Protein partitioning across anion-exchange fractions of human thoracic aortic aneurysm extracts (1 to 206 of 413)

Aneurysmal ascending aorta removed at surgery was extracted in 4 M guanidine hydrochloride. The extract was then separated on a diethylaminoethyl anion-exchange column, and proteins eluting early (about 250–600 mM NaCl) and late in the salt gradient were collected. Proteoglycans carry strongly negative glycosaminoglycan chains, so they are expected to bind tightly and elute late. Samples were deglycosylated and digested with trypsin before label-free mass spectrometry, and each protein's level is compared across the starting extract and the two fractions.

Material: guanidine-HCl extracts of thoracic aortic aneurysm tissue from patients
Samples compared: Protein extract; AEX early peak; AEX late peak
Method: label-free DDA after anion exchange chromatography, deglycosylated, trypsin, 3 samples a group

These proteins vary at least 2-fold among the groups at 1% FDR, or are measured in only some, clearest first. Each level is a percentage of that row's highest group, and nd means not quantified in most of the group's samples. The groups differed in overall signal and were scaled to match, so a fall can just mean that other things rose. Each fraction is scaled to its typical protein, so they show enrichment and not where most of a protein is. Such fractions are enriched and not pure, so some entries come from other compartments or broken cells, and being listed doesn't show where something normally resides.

Symbol,Protein name,Protein extract,AEX early peak,AEX late peak
DCN,Decorin,4,<1,100
BGN,Biglycan,8,3,100
GC,Vitamin D-binding protein,100,2,<1
HDGF,Hepatoma-derived growth factor,5,100,1
ITGBL1,Integrin beta-like protein 1,5,100,<1
APOH,Beta-2-glycoprotein 1,100,3,3
CBX1,Chromobox protein homolog 1,6,100,3
F9,Coagulation factor IX,5,100,5
GPC1,Glypican-1,2,12,100
HMGB1,High mobility group protein B1,7,100,5
EIF5A/EIF5AL1/EIF5A2,Eukaryotic translation initiation factor 5A-1,15,100,3
TPM3,Tropomyosin alpha-3 chain,5,100,6
CFH,Complement factor H,100,6,5
FNDC1,Fibronectin type III domain-containing protein 1,5,9,100
CALR,Calreticulin,6,100,9
APP,Amyloid-beta precursor protein,4,100,38
SSR1,Translocon-associated protein subunit alpha,3,100,25
PDIA6,Protein disulfide-isomerase A6,6,100,6
TPM1,Tropomyosin alpha-1 chain,5,100,6
LTBP4,Latent-transforming growth factor beta-binding protein 4,8,100,21
C1S,Complement C1s subcomponent,7,100,7
CALM3/CALM2/CALM1,Calmodulin-3,6,100,<1
TPM4,Tropomyosin alpha-4 chain,6,100,7
NACA,"Nascent polypeptide-associated complex subunit alpha, muscle-specific form",9,100,6
NEXN,Nexilin,7,100,9
PDIA4,Protein disulfide-isomerase A4,6,100,5
A1BG,Alpha-1B-glycoprotein,100,11,2
C1QBP,"Complement component 1 Q subcomponent-binding protein, mitochondrial",3,100,5
GAS6,Growth arrest-specific protein 6,6,100,37
NCL,Nucleolin,5,100,9
F2,Prothrombin,7,100,6
SUSD5,Sushi domain-containing protein 5,6,100,8
TF,Serotransferrin,100,8,8
SKP1,S-phase kinase-associated protein 1,5,100,5
KNG1,Kininogen-1,36,100,8
PRKCSH,Glucosidase 2 subunit beta,9,100,15
HSPB7,Heat shock protein beta-7,100,17,5
HEBP2,Heme-binding protein 2,100,34,6
SET/SETSIP,Protein SET,6,100,3
P4HB,Protein disulfide-isomerase,6,100,6
SPARC,SPARC,5,100,9
FKBP9,Peptidyl-prolyl cis-trans isomerase FKBP9,5,100,13
TTC1,Tetratricopeptide repeat protein 1,5,100,30
PEBP1,Phosphatidylethanolamine-binding protein 1,100,7,5
FBLN1,Fibulin-1,13,100,34
LRRFIP1,Leucine-rich repeat flightless-interacting protein 1,3,100,7
SRPX2,Sushi repeat-containing protein SRPX2,3,9,100
COL6A2,Collagen alpha-2(VI) chain,100,8,18
AKAP12,A-kinase anchor protein 12,8,100,6
FMOD,Fibromodulin,8,13,100
CDH13,Cadherin-13,15,100,6
LUM,Lumican,11,100,98
MYO1C,Unconventional myosin-Ic,100,5,23
ERP44,Endoplasmic reticulum resident protein 44,8,100,10
PACSIN2,Protein kinase C and casein kinase substrate in neurons protein 2,7,100,70
TAGLN,Transgelin,100,11,7
FBLN5,Fibulin-5,16,100,36
MEGF6,Multiple epidermal growth factor-like domains protein 6,8,46,100
CMPK1,UMP-CMP kinase,100,4,14
CFHR1,Complement factor H-related protein 1,100,11,8
YWHAB,14-3-3 protein beta/alpha,12,100,20
ST13/ST13P5/ST13P4,Hsc70-interacting protein,13,100,11
TPM2,Tropomyosin beta chain,7,100,10
ANP32B,Acidic leucine-rich nuclear phosphoprotein 32 family member B,8,100,14
PSMD4,26S proteasome non-ATPase regulatory subunit 4,14,100,8
TJP1,Tight junction protein 1,6,100,4
OMD,Osteomodulin,9,87,100
TMOD1,Tropomodulin-1,25,100,10
MYL6,Myosin light polypeptide 6,8,100,8
FBN1,Fibrillin-1,11,100,24
SOD1,Superoxide dismutase [Cu-Zn],100,14,10
TTR,Transthyretin,19,100,5
TXNDC5,Thioredoxin domain-containing protein 5,10,100,12
HNRNPA2B1,Heterogeneous nuclear ribonucleoproteins A2/B1,100,7,15
PGRMC1,Membrane-associated progesterone receptor component 1,9,100,31
YWHAZ,14-3-3 protein zeta/delta,13,100,22
SORT1,Sortilin,7,100,9
VCP,Transitional endoplasmic reticulum ATPase,13,100,44
NPM1,Nucleophosmin,12,100,33
GLUD1/GLUD2,"Glutamate dehydrogenase 1, mitochondrial",100,9,93
IGFBP7,Insulin-like growth factor-binding protein 7,100,20,8
COL6A1,Collagen alpha-1(VI) chain,100,13,24
SPARCL1,SPARC-like protein 1,10,100,51
AHNAK,Neuroblast differentiation-associated protein AHNAK,100,6,7
APOB,Apolipoprotein B-100,100,12,42
CFI,Complement factor I,100,7,10
PARK7,Parkinson disease protein 7,100,16,12
RNH1,Ribonuclease inhibitor,16,100,30
ALB,Albumin,100,40,15
COL6A3,Collagen alpha-3(VI) chain,100,16,24
NUCB1,Nucleobindin-1,4,98,100
AHSG,Alpha-2-HS-glycoprotein,100,22,9
PPP1R14A,Protein phosphatase 1 regulatory subunit 14A,100,10,9
PROS1,Vitamin K-dependent protein S,15,100,34
EEF1D,Elongation factor 1-delta,14,100,41
COL4A2,Collagen alpha-2(IV) chain,100,25,14
HPX,Hemopexin,100,27,19
ORM2,Alpha-1-acid glycoprotein 2,100,13,6
CD59,CD59 glycoprotein,100,12,17
BCAM,Basal cell adhesion molecule,17,100,75
CANX,Calnexin,14,100,56
FTH1,Ferritin heavy chain,14,100,17
KTN1,Kinectin,56,11,100
GSPT1,Eukaryotic peptide chain release factor GTP-binding subunit ERF3A,13,100,28
IPO5,Importin-5,17,100,58
EIF5,Eukaryotic translation initiation factor 5,18,100,70
CFL1,Cofilin-1,100,30,22
FTL,Ferritin light chain,17,100,22
HMGB2,High mobility group protein B2,17,100,11
COL4A1,Collagen alpha-1(IV) chain,100,18,15
YAP1,Transcriptional coactivator YAP1,20,100,10
HNRNPF,Heterogeneous nuclear ribonucleoprotein F,17,100,13
YWHAE,14-3-3 protein epsilon,15,100,30
CDC37,Hsp90 co-chaperone Cdc37,13,100,11
SMS,Spermine synthase,16,100,40
SERPING1,Plasma protease C1 inhibitor,15,100,20
NAP1L1,Nucleosome assembly protein 1-like 1,12,100,32
YWHAQ,14-3-3 protein theta,20,100,36
EEF1B2,Elongation factor 1-beta,12,100,13
ANXA1,Annexin A1,100,16,13
OSTF1,Osteoclast-stimulating factor 1,9,100,23
MYL12B,Myosin regulatory light chain 12B,12,100,23
SSB,Lupus La protein,100,20,19
HSP90B1,Endoplasmin,23,100,52
MYH9,Myosin-9,100,14,20
RPS2,Small ribosomal subunit protein uS5,100,7,68
DBNL,Drebrin-like protein,16,100,18
PRDX1,Peroxiredoxin-1,100,36,25
LTBP1,Latent-transforming growth factor beta-binding protein 1,22,100,41
RILPL1,RILP-like protein 1,10,100,11
MYL3/MYL1,Myosin light chain 3,37,100,14
ANXA7,Annexin A7,100,19,57
GPC6,Glypican-6,19,25,100
PCOLCE,Procollagen C-endopeptidase enhancer 1,100,25,20
CALD1,Caldesmon,35,100,19
ACTN2,Alpha-actinin-2,12,100,55
MYL12A,Myosin regulatory light chain 12A,14,100,22
MYLK,"Myosin light chain kinase, smooth muscle",28,100,55
PTGES3,Prostaglandin E synthase 3,18,100,36
FGB,Fibrinogen beta chain,100,23,68
KRT19,"Keratin, type I cytoskeletal 19",18,100,48
BLVRB,Flavin reductase (NADPH),100,18,11
SPTAN1,"Spectrin alpha chain, non-erythrocytic 1",21,100,56
FAM114A1,Protein NOXP20,11,100,23
ACTN4,Alpha-actinin-4,23,100,65
HSPA9,"Stress-70 protein, mitochondrial",100,16,48
PPP1R12A,Protein phosphatase 1 regulatory subunit 12A,13,100,7
VTN,Vitronectin,27,100,61
LGALS3BP,Galectin-3-binding protein,27,100,74
HNRNPC/HNRNPCL1/HNRNPCL3/…,Heterogeneous nuclear ribonucleoproteins C1/C2,14,100,19
HDLBP,Vigilin,19,100,16
FGG,Fibrinogen gamma chain,100,28,68
TAGLN2,Transgelin-2,100,18,25
PDIA3,Protein disulfide-isomerase A3,100,29,19
CKB,Creatine kinase B-type,19,100,18
LTBP2,Latent-transforming growth factor beta-binding protein 2,23,100,80
PSMD2,26S proteasome non-ATPase regulatory subunit 2,23,100,50
EPB41L2,Band 4.1-like protein 2,32,100,20
LCP1,Plastin-2,10,100,25
PPIB,Peptidyl-prolyl cis-trans isomerase B,100,14,17
MYO1D,Unconventional myosin-Id,100,17,37
PPFIBP1,Liprin-beta-1,15,100,30
PLG,Plasminogen,100,18,25
SYNM,Synemin,12,100,14
CD44,CD44 antigen,18,100,86
CFL2,Cofilin-2,100,16,27
NDRG2,Protein NDRG2,19,100,47
TFG,Protein TFG,14,100,28
ACTN1,Alpha-actinin-1,27,100,69
EIF4G1,Eukaryotic translation initiation factor 4 gamma 1,15,100,35
CNN3,Calponin-3,27,100,20
KPNB1,Importin subunit beta-1,24,100,79
DPT,Dermatopontin,31,26,100
MAP1B,Microtubule-associated protein 1B,28,100,37
LAMC1,Laminin subunit gamma-1,100,17,27
TXN,Thioredoxin,100,45,19
RPL3,Large ribosomal subunit protein uL3,100,11,24
CNN1,Calponin-1,100,19,24
MAPRE1,Microtubule-associated protein RP/EB family member 1,14,100,35
PURA,Transcriptional activator protein Pur-alpha,20,100,52
MYH11,Myosin-11,100,19,17
FGA,Fibrinogen alpha chain,100,21,58
APOA1,Apolipoprotein A-I,100,19,20
HSPA4,Heat shock 70 kDa protein 4,23,100,69
DDX39B/DDX39A,Spliceosome RNA helicase DDX39B,22,100,40
GLG1,Golgi apparatus protein 1,12,100,46
TXNL1,Thioredoxin-like protein 1,22,100,23
EDIL3,EGF-like repeat and discoidin I-like domain-containing protein 3,46,16,100
CLU,Clusterin,33,100,77
PON1,Serum paraoxonase/arylesterase 1,22,100,64
LASP1,LIM and SH3 domain protein 1,21,100,33
PSMD12,26S proteasome non-ATPase regulatory subunit 12,46,17,100
LAMB2,Laminin subunit beta-2,100,18,27
LGALS1,Galectin-1,100,46,32
UTRN,Utrophin,25,100,61
AP1B1,AP-1 complex subunit beta-1,14,92,100
PRKAR2A,cAMP-dependent protein kinase type II-alpha regulatory subunit,22,100,54
DCTN1,Dynactin subunit 1,31,99,100
MYL9,Myosin regulatory light polypeptide 9,20,100,33
SPTA1,"Spectrin alpha chain, erythrocytic 1",18,100,55
MATN2,Matrilin-2,22,100,78
FN1,Fibronectin,27,100,52
SRSF7,Serine/arginine-rich splicing factor 7,34,100,23
RPS4X/RPS4Y1,"Small ribosomal subunit protein eS4, X isoform",100,25,29
MGP,Matrix Gla protein,74,100,24
TMED10,Transmembrane emp24 domain-containing protein 10,100,23,95

The small leucine-rich proteoglycans decorin and biglycan, along with glypican-1 and FNDC1, peak in the late anion-exchange peak. Plasma proteins such as vitamin D-binding protein, beta-2-glycoprotein 1, complement factor H and alpha-1B-glycoprotein are highest in the starting extract and fall steeply in both fractions. The early peak instead collects ER chaperones (calreticulin, PDIA4, PDIA6), tropomyosins and HMGB1, so the values describe how proteins partition on the column rather than how abundant they are in the vessel wall.